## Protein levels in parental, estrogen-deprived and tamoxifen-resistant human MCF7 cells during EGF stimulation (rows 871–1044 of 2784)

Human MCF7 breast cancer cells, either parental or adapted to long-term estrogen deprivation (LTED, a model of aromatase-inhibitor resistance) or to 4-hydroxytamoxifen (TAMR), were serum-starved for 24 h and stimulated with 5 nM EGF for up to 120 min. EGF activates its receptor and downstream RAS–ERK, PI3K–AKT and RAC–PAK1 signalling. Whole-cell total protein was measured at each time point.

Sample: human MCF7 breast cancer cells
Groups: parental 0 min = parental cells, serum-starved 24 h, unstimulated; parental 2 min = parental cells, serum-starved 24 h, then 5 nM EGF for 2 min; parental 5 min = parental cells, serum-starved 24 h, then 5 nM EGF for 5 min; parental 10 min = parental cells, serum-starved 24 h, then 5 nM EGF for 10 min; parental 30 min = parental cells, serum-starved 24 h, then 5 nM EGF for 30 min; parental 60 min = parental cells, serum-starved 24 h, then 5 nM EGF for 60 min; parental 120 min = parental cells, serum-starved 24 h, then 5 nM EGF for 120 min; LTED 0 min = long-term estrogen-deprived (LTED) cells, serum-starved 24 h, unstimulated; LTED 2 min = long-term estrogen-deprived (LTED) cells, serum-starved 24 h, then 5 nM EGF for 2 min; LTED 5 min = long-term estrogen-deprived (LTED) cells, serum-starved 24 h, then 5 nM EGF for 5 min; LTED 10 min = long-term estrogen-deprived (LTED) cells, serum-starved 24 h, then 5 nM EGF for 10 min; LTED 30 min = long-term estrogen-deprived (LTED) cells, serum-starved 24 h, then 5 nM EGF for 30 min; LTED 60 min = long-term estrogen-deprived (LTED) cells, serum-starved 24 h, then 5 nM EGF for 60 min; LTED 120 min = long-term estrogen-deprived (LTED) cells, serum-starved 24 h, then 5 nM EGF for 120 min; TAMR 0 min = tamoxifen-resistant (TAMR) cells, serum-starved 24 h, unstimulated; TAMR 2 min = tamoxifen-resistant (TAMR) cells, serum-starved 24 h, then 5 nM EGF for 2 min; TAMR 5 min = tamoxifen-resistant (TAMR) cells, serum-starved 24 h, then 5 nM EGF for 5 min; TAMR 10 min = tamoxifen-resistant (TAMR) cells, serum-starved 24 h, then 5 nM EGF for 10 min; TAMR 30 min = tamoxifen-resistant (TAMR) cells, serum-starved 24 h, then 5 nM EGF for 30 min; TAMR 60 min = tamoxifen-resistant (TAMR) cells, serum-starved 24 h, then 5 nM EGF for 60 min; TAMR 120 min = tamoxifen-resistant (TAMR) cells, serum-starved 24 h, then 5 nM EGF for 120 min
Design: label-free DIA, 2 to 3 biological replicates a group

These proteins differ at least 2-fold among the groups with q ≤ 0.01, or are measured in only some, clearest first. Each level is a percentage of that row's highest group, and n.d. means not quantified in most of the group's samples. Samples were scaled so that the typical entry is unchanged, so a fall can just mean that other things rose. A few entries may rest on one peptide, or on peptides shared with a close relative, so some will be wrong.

gene_name	name	parental 0 min	parental 2 min	parental 5 min	parental 10 min	parental 30 min	parental 60 min	parental 120 min	LTED 0 min	LTED 2 min	LTED 5 min	LTED 10 min	LTED 30 min	LTED 60 min	LTED 120 min	TAMR 0 min	TAMR 2 min	TAMR 5 min	TAMR 10 min	TAMR 30 min	TAMR 60 min	TAMR 120 min
NDUFAF2	NADH dehydrogenase [ubiquinone] 1 alpha subcomplex assembly factor 2	89	78	81	77	75	82	80	46	43	43	42	44	42	44	94	100	100	87	88	88	89
ACO1	Cytoplasmic aconitate hydratase	99	97	97	99	100	99	98	52	50	49	50	49	50	48	65	63	63	66	68	66	68
WDR44	WD repeat-containing protein 44	47	44	47	47	47	50	47	99	99	98	96	96	99	100	62	56	57	59	57	60	59
CUTC	Copper homeostasis protein cutC homolog	80	83	80	81	87	85	85	45	46	48	49	46	46	44	93	93	91	97	100	100	98
TGFB1	Transforming growth factor beta-1 proprotein	95	100	90	82	94	84	87	46	49	48	45	49	51	49	35	38	41	42	39	37	36
TRIOBP	TRIO and F-actin-binding protein	49	56	50	52	46	44	50	80	86	99	90	100	89	93	41	41	40	43	41	32	42
HEATR6	HEAT repeat-containing protein 6	99	92	97	96	97	95	100	57	59	62	62	63	61	57	39	39	42	42	43	39	42
CBX3	Chromobox protein homolog 3	91	100	86	91	92	90	88	84	82	75	80	76	83	86	51	46	45	45	44	48	49
HIGD1A	HIG1 domain family member 1A, mitochondrial	22	22	n.d.	n.d.	21	21	18	n.d.	n.d.	99	63	100	85	43	49	47	47	39	43	39	45
CBX6	Chromobox protein homolog 6	24	28	20	26	23	27	30	53	66	100	91	94	94	95	27	23	29	25	22	25	28
GNPNAT1	Glucosamine 6-phosphate N-acetyltransferase	41	44	43	42	45	43	44	96	92	93	100	98	93	97	69	65	54	74	73	70	67
CDK18	Cyclin-dependent kinase 18	90	91	91	89	97	93	100	35	36	40	35	36	39	35	83	79	83	94	88	89	89
ENTPD2	Ectonucleoside triphosphate diphosphohydrolase 2	80	92	83	86	100	87	82	20	16	16	34	43	31	38	33	45	36	36	29	n.d.	n.d.
SLC9A1	Sodium/hydrogen exchanger 1	39	36	33	39	34	38	35	95	93	86	85	100	89	95	65	72	62	62	54	60	60
FAM111A	Serine protease FAM111A	57	65	65	66	59	53	64	63	82	89	93	81	85	100	33	26	46	31	27	28	32
UQCRQ	Cytochrome b-c1 complex subunit 8	92	98	91	90	88	90	84	37	40	38	42	41	38	39	100	92	96	90	95	93	88
ARPIN	Arpin	63	62	62	66	63	65	61	n.d.	16	n.d.	n.d.	n.d.	n.d.	23	100	81	82	96	93	87	94
ALG11	GDP-Man:Man(3)GlcNAc(2)-PP-Dol alpha-1,2-mannosyltransferase	94	90	100	90	99	98	97	32	32	40	42	35	37	30	56	70	72	69	64	73	67
ARHGAP19	Rho GTPase-activating protein 19	36	29	35	33	37	34	41	44	53	53	53	56	61	63	100	73	62	95	96	91	90
SNF8	Vacuolar-sorting protein SNF8	92	91	90	91	88	100	96	70	62	62	66	62	62	63	43	42	49	38	43	45	43
SYNJ2	Synaptojanin-2	30	35	n.d.	30	28	32	28	88	74	96	100	81	93	94	91	82	79	94	90	88	94
TRIM65	E3 ubiquitin-protein ligase TRIM65	78	84	80	84	87	79	80	44	46	44	46	43	44	49	96	94	91	100	94	99	94
PLCG1	1-phosphatidylinositol 4,5-bisphosphate phosphodiesterase gamma-1	80	82	82	82	84	85	85	97	96	95	95	100	96	91	51	50	49	54	53	53	51
PRKCD	Protein kinase C delta type	46	47	43	47	47	43	45	97	94	98	97	100	93	88	91	84	88	94	93	96	94
ALDH16A1	Aldehyde dehydrogenase family 16 member A1	65	67	69	69	72	68	70	97	98	96	100	100	96	96	41	44	45	42	44	45	44
SLC38A10	Solute carrier family 38 member 10	93	96	100	92	92	95	97	32	30	33	31	34	31	28	51	50	52	46	43	44	48
GCAT	2-amino-3-ketobutyrate coenzyme A ligase, mitochondrial	43	44	45	43	48	44	47	45	41	45	43	42	44	45	80	99	100	93	95	95	87
AMPD2	AMP deaminase 2	87	95	100	98	97	91	99	49	46	49	44	44	47	45	80	81	86	88	86	88	90
L3HYPDH	Trans-3-hydroxy-L-proline dehydratase	36	43	45	44	45	44	41	31	30	33	31	28	35	31	76	77	90	95	96	100	91
ARK2N	Protein ARK2N	96	100	89	92	82	90	90	48	51	51	45	47	42	46	73	64	57	60	51	58	66
HOMER2	Homer protein homolog 2	88	100	97	89	100	96	90	32	26	26	40	37	30	22	33	24	55	27	28	29	28
GALK2	N-acetylgalactosamine kinase	70	75	76	77	81	76	83	49	45	49	50	50	47	42	93	90	97	100	100	92	100
ATG101	Autophagy-related protein 101	63	75	72	66	79	69	80	88	90	90	90	81	90	100	25	34	28	37	37	36	39
GALM	Galactose mutarotase	45	46	46	44	47	49	44	98	95	97	100	93	94	98	76	72	70	78	77	82	81
CASP2	Caspase-2	61	66	64	65	69	69	69	100	94	94	94	95	97	91	42	42	40	42	43	48	46
RTL8A	Retrotransposon Gag-like protein 8A	42	33	41	34	32	44	36	92	98	98	91	96	100	95	60	33	56	40	43	43	41
ST3GAL1	CMP-N-acetylneuraminate-beta-galactosamide-alpha-2,3-sialyltransferase 1	n.d.	n.d.	34	n.d.	13	n.d.	n.d.	59	48	58	79	71	58	100	26	28	23	29	27	28	25
ZNF445	Zinc finger protein 445	66	77	65	41	75	65	66	n.d.	n.d.	100	n.d.	n.d.	n.d.	n.d.	n.d.	2	n.d.	70	n.d.	n.d.	n.d.
TRIM2	Tripartite motif-containing protein 2	21	28	28	29	27	27	22	n.d.	n.d.	18	n.d.	n.d.	8	12	n.d.	100	n.d.	28	34	n.d.	31
AIF1L	Allograft inflammatory factor 1-like	41	40	41	41	39	41	39	90	80	73	78	81	77	78	98	88	87	93	96	100	97
PXMP4	Peroxisomal membrane protein 4	28	28	38	29	38	36	33	36	42	43	44	47	39	36	72	100	95	98	92	88	86
ARPC1A	Actin-related protein 2/3 complex subunit 1A	44	46	44	49	48	43	48	82	78	75	78	79	78	82	99	90	90	100	95	95	94
FBXL6	F-box/LRR-repeat protein 6	94	95	88	93	92	100	99	75	75	86	79	82	78	79	32	39	49	34	39	30	31
EVPL	Envoplakin	95	100	95	93	95	99	99	43	42	43	43	43	43	46	51	48	47	49	49	50	52
ZFC3H1	Zinc finger C3H1 domain-containing protein	95	100	97	97	97	96	89	54	44	42	36	45	44	40	62	62	64	61	62	67	63
DLG5	Disks large homolog 5	100	95	100	91	92	93	90	45	41	47	54	46	48	54	45	38	47	37	33	23	47
SPG7	Mitochondrial inner membrane m-AAA protease component paraplegin	93	100	93	97	95	98	91	49	47	48	46	42	46	48	78	86	97	84	86	86	87
GATAD2A	Transcriptional repressor p66-alpha	89	89	84	83	86	82	83	42	40	40	41	40	42	43	94	100	87	89	81	83	93
PRPF38B	Pre-mRNA-splicing factor 38B	74	75	73	74	71	71	74	46	49	50	49	50	49	47	92	88	96	96	100	87	95
ARPC5L	Actin-related protein 2/3 complex subunit 5-like protein	46	43	48	49	45	50	45	66	60	61	62	60	62	62	91	88	84	98	94	100	93
PARD6B	Partitioning defective 6 homolog beta	89	82	85	88	88	100	92	49	48	48	50	48	53	56	47	45	48	45	49	48	46
PMVK	Phosphomevalonate kinase	89	94	96	95	100	95	95	67	63	68	68	64	68	67	49	47	49	50	49	51	51
PHF1	PHD finger protein 1	39	39	38	49	42	36	44	89	92	92	91	94	92	100	73	73	86	79	79	88	84
TENM3	Teneurin-3	87	99	97	100	97	93	100	n.d.	n.d.	n.d.	n.d.	n.d.	n.d.	n.d.	12	16	n.d.	n.d.	22	24	23
AACS	Acetoacetyl-CoA synthetase	47	47	47	49	49	49	50	90	90	97	98	94	100	98	52	57	56	59	58	55	58
FAM241B	Protein FAM241B	40	44	42	48	44	40	46	100	96	97	91	94	90	99	77	59	64	64	58	66	58
ABCB8	Mitochondrial potassium channel ATP-binding subunit	100	93	96	93	95	95	98	59	56	46	38	48	47	41	70	72	68	67	62	67	65
ATXN7L3B	Ataxin-7-like protein 3B	74	69	74	67	68	84	77	100	94	93	89	96	92	88	48	44	44	34	39	39	39
BSG	Basigin	85	92	92	87	92	100	87	45	43	44	43	43	44	44	64	68	71	62	63	61	64
EPN2	Epsin-2	100	99	98	92	97	99	93	64	60	62	64	62	63	64	51	50	44	46	48	49	46
GAA	Lysosomal alpha-glucosidase	63	61	63	66	63	63	64	40	41	39	41	39	39	39	84	88	100	82	91	87	87
ING2	Inhibitor of growth protein 2	84	100	84	87	89	92	94	35	42	33	33	45	40	34	71	77	88	66	69	72	80
DCXR	L-xylulose reductase	88	97	95	100	99	100	98	52	52	49	52	52	50	51	97	93	95	96	95	98	97
SEPSECS	O-phosphoseryl-tRNA(Sec) selenium transferase	31	39	39	39	41	39	35	84	69	74	82	94	96	100	35	21	n.d.	22	33	n.d.	32
MMACHC	Cyanocobalamin reductase / alkylcobalamin dealkylase	72	62	66	70	66	70	76	94	98	94	93	89	98	100	38	36	45	37	39	38	38
NMD3	60S ribosomal export protein NMD3	52	53	54	57	54	53	57	95	98	95	100	97	100	91	44	51	54	53	49	55	50
PMPCA	Mitochondrial-processing peptidase subunit alpha	72	71	72	71	75	73	73	50	50	49	47	47	50	48	87	94	100	89	90	93	91
LGALS3	Galectin-3	53	57	57	61	54	55	53	100	94	99	94	96	90	92	40	35	33	36	35	35	35
MAGI1	Membrane-associated guanylate kinase, WW and PDZ domain-containing protein 1	41	45	43	40	44	42	42	78	77	80	77	82	81	77	92	94	93	87	87	100	92
COQ9	Ubiquinone biosynthesis protein COQ9, mitochondrial	57	65	59	56	59	63	57	43	47	46	44	44	46	45	84	100	99	91	92	83	92
MBD4	Methyl-CpG-binding domain protein 4	89	71	84	79	85	81	77	81	97	100	97	95	97	97	37	46	46	41	44	44	43
SFT2D3	Vesicle transport protein SFT2C	48	46	49	46	48	45	48	62	65	63	64	65	64	65	95	100	93	99	91	99	92
HCCS	Holocytochrome c-type synthase	47	50	48	48	47	45	48	51	51	54	53	52	49	54	87	91	100	90	90	83	86
GNAS	Guanine nucleotide-binding protein G(s) subunit alpha isoforms XLas	48	47	51	50	51	51	50	100	95	97	97	100	96	91	64	67	68	65	65	66	64
HPRT1	Hypoxanthine-guanine phosphoribosyltransferase	48	48	47	50	51	51	51	71	66	69	73	65	69	68	95	95	84	97	100	100	98
ALG6	Dolichyl pyrophosphate Man9GlcNAc2 alpha-1,3-glucosyltransferase	76	63	74	72	76	77	75	36	37	34	42	37	36	29	68	100	97	87	92	79	86
ARHGAP5	Rho GTPase-activating protein 5	43	46	46	48	46	49	46	100	93	97	98	98	99	93	64	60	58	66	65	66	68
ETFA	Electron transfer flavoprotein subunit alpha, mitochondrial	52	50	50	49	53	50	48	47	51	47	46	46	47	47	96	98	100	92	95	95	93
UQCRFS1	Cytochrome b-c1 complex subunit Rieske, mitochondrial	69	66	66	63	69	64	71	44	41	40	40	42	39	40	85	95	100	91	91	93	84
TUBA4A	Tubulin alpha-4A chain	29	25	26	23	22	24	25	88	100	84	95	94	92	86	35	42	40	34	41	38	39
SEMA3C	Semaphorin-3C	30	38	38	32	33	37	35	87	78	100	95	84	95	97	n.d.	23	39	28	34	26	32
CD46	Membrane cofactor protein	45	48	44	47	42	42	48	47	45	40	42	38	40	40	90	100	100	100	95	93	88
RAB4B	Ras-related protein Rab-4B	41	43	46	46	44	44	48	87	99	97	99	100	95	99	32	31	35	30	31	38	34
CEBPZ	CCAAT/enhancer-binding protein zeta	100	94	96	99	93	95	90	51	52	49	47	47	47	44	75	73	64	60	61	56	51
FAR1	Fatty acyl-CoA reductase 1	35	36	39	36	37	40	39	93	99	96	98	95	100	95	61	60	64	68	67	73	70
CYC1	Cytochrome c1, heme protein, mitochondrial	49	50	47	47	46	50	49	53	54	51	51	52	49	50	86	89	100	89	85	92	94
NCBP2AS2	Protein NCBP2AS2	41	52	46	43	41	44	42	37	38	42	41	39	39	40	83	100	96	86	94	91	94
FLAD1	FAD synthase	95	96	96	100	94	100	94	51	53	51	52	53	53	49	57	55	58	58	61	59	58
FRA10AC1	Protein FRA10AC1	95	97	96	98	97	100	95	82	79	83	82	75	84	87	44	36	39	43	37	35	43
ME1	NADP-dependent malic enzyme	47	50	50	48	47	50	46	96	100	98	99	94	94	95	67	66	62	70	71	67	70
SRPK2	SRSF protein kinase 2	48	46	47	48	49	49	48	96	97	99	98	97	100	95	56	58	55	56	57	53	53
GOPC	Golgi-associated PDZ and coiled-coil motif-containing protein	66	62	61	64	61	61	62	51	50	50	51	51	48	49	100	95	93	96	97	97	97
TCEA2	Transcription elongation factor A protein 2	64	63	60	59	58	53	54	85	87	92	92	100	91	92	34	34	37	41	39	36	33
MBOAT7	Membrane-bound acylglycerophosphatidylinositol O-acyltransferase MBOAT7	55	50	57	53	53	53	52	84	96	93	88	100	92	81	36	44	44	42	42	38	44
CAST	Calpastatin	95	100	91	96	93	93	95	47	52	52	49	48	48	49	51	52	50	44	45	45	44
SRPK1	SRSF protein kinase 1	62	60	61	63	60	64	68	49	48	51	49	50	51	47	87	98	95	98	100	96	94
SNX24	Sorting nexin-24	93	91	99	95	87	100	90	40	50	41	37	40	44	40	52	50	50	54	59	53	54
MAP4K4	Mitogen-activated protein kinase kinase kinase kinase 4	89	91	100	85	83	85	87	26	27	39	32	30	25	30	73	77	56	70	59	55	71
ILRUN	Protein ILRUN	61	64	56	64	59	59	58	45	41	45	45	44	42	41	98	87	91	100	92	97	97
ELAC2	Zinc phosphodiesterase ELAC protein 2	92	95	93	100	93	93	95	50	50	49	52	49	51	51	84	83	82	85	87	81	84
POLR1H	DNA-directed RNA polymerase I subunit RPA12	48	50	44	52	41	45	40	26	54	69	87	74	100	72	24	21	24	19	22	20	24
ADD3	Gamma-adducin	54	56	58	55	59	65	61	98	100	86	98	99	95	90	42	33	41	38	39	48	37
CD47	Leukocyte surface antigen CD47	100	88	96	88	91	93	93	43	46	45	39	43	38	33	81	80	73	72	69	77	72
TSTD1	Thiosulfate:glutathione sulfurtransferase	83	88	95	95	91	94	100	58	58	60	61	55	57	62	36	34	39	34	37	37	37
C1orf226	Uncharacterized protein C1orf226	74	100	93	77	79	80	70	4	n.d.	n.d.	12	n.d.	18	5	n.d.	n.d.	n.d.	n.d.	n.d.	n.d.	n.d.
ARHGAP10	Rho GTPase-activating protein 10	46	42	43	42	42	42	41	100	89	89	87	89	90	82	51	53	52	50	57	54	51
PRKAA1	5'-AMP-activated protein kinase catalytic subunit alpha-1	48	53	52	49	51	53	50	100	94	96	100	97	98	92	60	62	61	64	66	66	66
CGGBP1	CGG triplet repeat-binding protein 1	76	78	74	76	75	74	79	99	100	91	97	91	98	100	47	47	50	42	45	46	45
CLIP1	CAP-Gly domain-containing linker protein 1	54	58	57	57	58	54	55	50	50	51	49	47	49	53	100	92	87	94	94	98	93
HS1BP3	HCLS1-binding protein 3	97	97	91	100	97	98	96	55	54	54	53	52	52	54	47	43	43	44	44	43	47
CHCHD2	Coiled-coil-helix-coiled-coil-helix domain-containing protein 2	63	54	60	57	60	57	61	39	41	35	40	42	36	34	94	100	87	74	80	79	80
SNX8	Sorting nexin-8	99	100	91	97	92	99	99	59	61	58	57	64	59	59	53	48	44	55	55	56	52
LYPLAL1	Lysophospholipase-like protein 1	88	93	90	89	100	97	100	50	53	46	48	46	47	47	81	76	81	78	77	80	78
FA2H	Fatty acid 2-hydroxylase	89	97	96	95	98	100	96	n.d.	n.d.	n.d.	n.d.	n.d.	19	n.d.	39	47	52	38	45	41	40
SHANK2	SH3 and multiple ankyrin repeat domains protein 2	32	33	32	33	33	34	34	99	93	99	93	94	93	100	50	43	46	51	49	35	46
RRN3	RNA polymerase I-specific transcription initiation factor RRN3	74	71	73	66	73	77	76	89	100	80	74	82	79	77	39	28	36	36	31	38	40
RBBP8	DNA endonuclease RBBP8	95	66	90	84	97	88	100	16	19	17	6	n.d.	11	15	n.d.	n.d.	n.d.	n.d.	n.d.	n.d.	n.d.
GM2A	Ganglioside GM2 activator	90	88	81	90	89	83	79	42	45	42	40	48	46	41	89	99	100	82	94	87	86
CISD1	CDGSH iron-sulfur domain-containing protein 1	50	49	50	51	49	50	48	43	47	43	44	43	46	45	96	100	94	95	92	99	92
DDX49	Probable ATP-dependent RNA helicase DDX49	99	99	99	100	100	95	96	48	43	46	45	44	49	43	53	62	63	56	63	56	58
HAX1	HCLS1-associated protein X-1	65	69	70	64	62	67	64	42	41	46	42	42	40	42	87	100	98	91	95	84	99
EEIG1	Early estrogen-induced gene 1 protein	87	87	87	94	88	100	93	16	35	84	65	65	71	91	74	66	74	73	76	83	77
EPPK1	Epiplakin	51	50	47	39	44	36	35	73	75	71	70	72	68	72	95	98	87	100	100	99	99
HPS5	BLOC-2 complex member HPS5	65	64	67	74	74	67	65	72	82	95	100	95	100	97	29	46	41	33	29	33	37
ATF2	Cyclic AMP-dependent transcription factor ATF-2	62	69	61	76	73	66	100	29	72	52	30	29	54	44	30	20	n.d.	19	25	12	20
PDCL	Phosducin-like protein	54	58	52	54	53	55	55	100	89	86	84	88	84	93	42	37	43	42	44	48	43
FANCA	Fanconi anemia group A protein	95	93	91	86	95	88	97	93	100	97	90	94	97	88	37	41	30	33	40	46	33
MANBA	Beta-mannosidase	38	37	40	42	38	40	36	100	93	97	93	95	98	91	42	46	58	39	46	47	46
UBE2J1	Ubiquitin-conjugating enzyme E2 J1	44	42	42	49	49	48	49	99	90	92	100	95	99	92	36	31	41	35	37	37	38
RGPD1/RGPD2	RANBP2-like and GRIP domain-containing protein 1	100	n.d.	n.d.	n.d.	n.d.	n.d.	n.d.	n.d.	n.d.	n.d.	n.d.	n.d.	n.d.	n.d.	n.d.	n.d.	n.d.	4	n.d.	n.d.	n.d.
NME4	Nucleoside diphosphate kinase, mitochondrial	21	30	26	24	22	12	21	51	100	99	91	89	74	88	45	48	28	38	44	38	42
OGDHL	2-oxoglutarate dehydrogenase-like, mitochondrial	98	86	84	100	85	99	89	n.d.	n.d.	n.d.	n.d.	n.d.	n.d.	n.d.	18	41	49	54	62	n.d.	48
CETN2	Centrin-2	43	46	47	48	43	46	45	89	93	100	97	92	90	94	54	50	51	54	55	49	52
DOHH	Deoxyhypusine hydroxylase	100	98	98	93	95	100	95	36	34	32	32	33	34	38	80	75	71	79	74	77	75
MOGS	Mannosyl-oligosaccharide glucosidase	77	74	75	73	72	75	72	46	46	47	46	47	45	46	92	97	100	94	98	94	92
PLEKHG3	Pleckstrin homology domain-containing family G member 3	60	57	58	60	56	61	59	92	90	95	91	100	100	93	49	46	45	40	44	42	39
IVNS1ABP	Influenza virus NS1A-binding protein	64	66	69	70	71	70	74	96	95	97	100	98	100	99	41	41	53	44	47	46	47
SREBF1	Sterol regulatory element-binding protein 1	53	54	52	48	48	55	51	68	76	79	93	79	87	100	35	36	42	38	38	30	41
KRT19	Keratin, type I cytoskeletal 19	100	97	90	83	98	91	95	70	72	67	68	65	59	71	44	41	43	40	41	43	45
CLPB	Mitochondrial disaggregase	66	67	63	66	68	69	63	42	44	41	41	41	40	41	93	100	98	91	91	95	96
ETNK2	Ethanolamine kinase 2	80	89	93	95	92	98	100	n.d.	31	n.d.	n.d.	n.d.	n.d.	n.d.	33	34	39	33	33	38	27
SIPA1L1	Signal-induced proliferation-associated 1-like protein 1	45	45	41	44	44	42	42	100	90	100	95	94	95	93	72	69	58	67	65	69	67
SAMHD1	Deoxynucleoside triphosphate triphosphohydrolase SAMHD1	98	98	93	97	96	100	98	47	48	47	47	46	48	47	86	88	79	87	86	85	85
GBA1	Lysosomal acid glucosylceramidase	100	95	97	97	94	96	95	44	45	44	42	42	43	39	44	49	62	45	49	46	47
RPS27L	Ribosomal protein eS27-like	40	44	39	38	36	40	35	91	93	100	93	93	98	96	43	42	37	34	36	44	37
MORC4	MORC family CW-type zinc finger protein 4	96	81	100	98	97	99	90	20	18	21	18	n.d.	19	26	n.d.	n.d.	41	n.d.	n.d.	n.d.	n.d.
BTBD6	BTB/POZ domain-containing protein 6	15	n.d.	15	n.d.	15	17	n.d.	8	6	4	7	7	6	4	n.d.	100	n.d.	n.d.	36	n.d.	n.d.
MCAT	Malonyl-CoA-acyl carrier protein transacylase, mitochondrial	61	62	63	62	60	61	56	47	48	49	50	47	49	52	94	100	94	90	95	93	93
NRAS	GTPase NRas	42	48	46	40	46	42	46	100	91	92	97	91	94	86	41	50	48	47	48	50	48
HSPA1A/HSPA1B	Heat shock 70 kDa protein 1A	48	46	46	46	46	47	44	82	79	79	86	79	81	87	100	85	82	87	89	95	88
TMCO1	Calcium load-activated calcium channel	59	62	58	56	60	59	55	93	100	98	95	97	89	98	48	47	52	43	39	42	41
PAPSS2	Bifunctional 3'-phosphoadenosine 5'-phosphosulfate synthase 2	46	47	48	45	49	46	43	44	42	44	43	43	43	44	100	90	93	100	98	91	100
SUPV3L1	ATP-dependent RNA helicase SUPV3L1, mitochondrial	90	91	91	93	92	91	93	49	50	49	50	50	51	48	89	100	99	95	98	91	94
MTM1	Myotubularin	43	43	45	43	42	43	44	88	92	95	86	96	100	87	70	67	64	72	74	74	73
BLTP2	Bridge-like lipid transfer protein family member 2	91	95	95	94	100	100	93	47	47	47	46	46	41	43	88	95	94	84	89	86	87
IPO8	Importin-8	92	89	96	98	96	100	98	71	74	80	78	73	79	73	44	51	44	47	47	47	48
EPS8L1	Epidermal growth factor receptor kinase substrate 8-like protein 1	96	98	96	98	100	98	95	45	44	49	49	44	48	50	49	39	42	43	46	38	49
FKBP3	Peptidyl-prolyl cis-trans isomerase FKBP3	43	46	42	45	45	45	42	86	85	90	94	85	85	100	63	48	48	51	48	53	50
NMRAL1	NmrA-like family domain-containing protein 1	51	54	52	55	57	60	56	96	100	99	97	94	98	100	45	44	45	47	51	47	47
AJUBA	LIM domain-containing protein ajuba	76	83	68	77	76	69	93	77	68	46	93	84	86	100	23	11	n.d.	n.d.	10	12	28
KAT2B	Histone acetyltransferase KAT2B	33	n.d.	32	34	n.d.	33	n.d.	n.d.	n.d.	n.d.	91	n.d.	n.d.	100	n.d.	13	n.d.	n.d.	n.d.	n.d.	n.d.
RTF2	Replication termination factor 2	86	85	88	85	84	80	81	100	94	92	94	90	87	92	46	47	58	48	45	47	48
ERP44	Endoplasmic reticulum resident protein 44	56	60	57	60	59	60	61	51	50	51	49	50	50	51	99	100	99	95	96	98	96
ARHGEF28	Rho guanine nucleotide exchange factor 28	68	76	61	76	65	63	77	19	n.d.	n.d.	28	34	n.d.	n.d.	76	76	82	87	89	80	100
NEU1	Sialidase-1	44	49	48	45	47	46	45	56	52	57	55	58	54	51	83	100	97	90	93	94	98
DOLPP1	Dolichyldiphosphatase 1	36	34	38	33	35	37	36	58	56	64	57	63	64	50	63	96	92	100	94	84	92
CARNMT1	Carnosine N-methyltransferase	87	91	86	100	87	87	93	50	46	52	34	42	39	37	60	71	67	66	60	67	58
GPR107	Protein GPR107	57	46	51	46	48	47	47	64	62	61	59	60	63	55	89	97	100	91	100	90	94
URI1	Unconventional prefoldin RPB5 interactor 1	100	94	94	99	97	99	97	39	42	41	40	45	34	41	46	52	46	42	45	52	44
NDST1	Bifunctional heparan sulfate N-deacetylase/N-sulfotransferase 1	51	51	58	58	58	59	59	44	37	41	40	41	40	34	88	90	89	86	93	100	93
HS6ST2	Heparan-sulfate 6-O-sulfotransferase 2	39	34	36	n.d.	30	33	n.d.	80	100	93	84	97	77	73	38	40	38	37	41	43	39
CHMP4A	Charged multivesicular body protein 4a	59	60	64	62	61	62	65	100	95	96	98	98	93	97	54	51	50	52	47	51	52
ELF2	ETS-related transcription factor Elf-2	80	91	84	76	88	83	87	65	86	91	90	94	88	100	40	45	42	40	43	29	43
PDAP1	28 kDa heat- and acid-stable phosphoprotein	55	46	49	49	48	50	46	97	100	92	93	90	96	95	56	48	48	54	49	52	55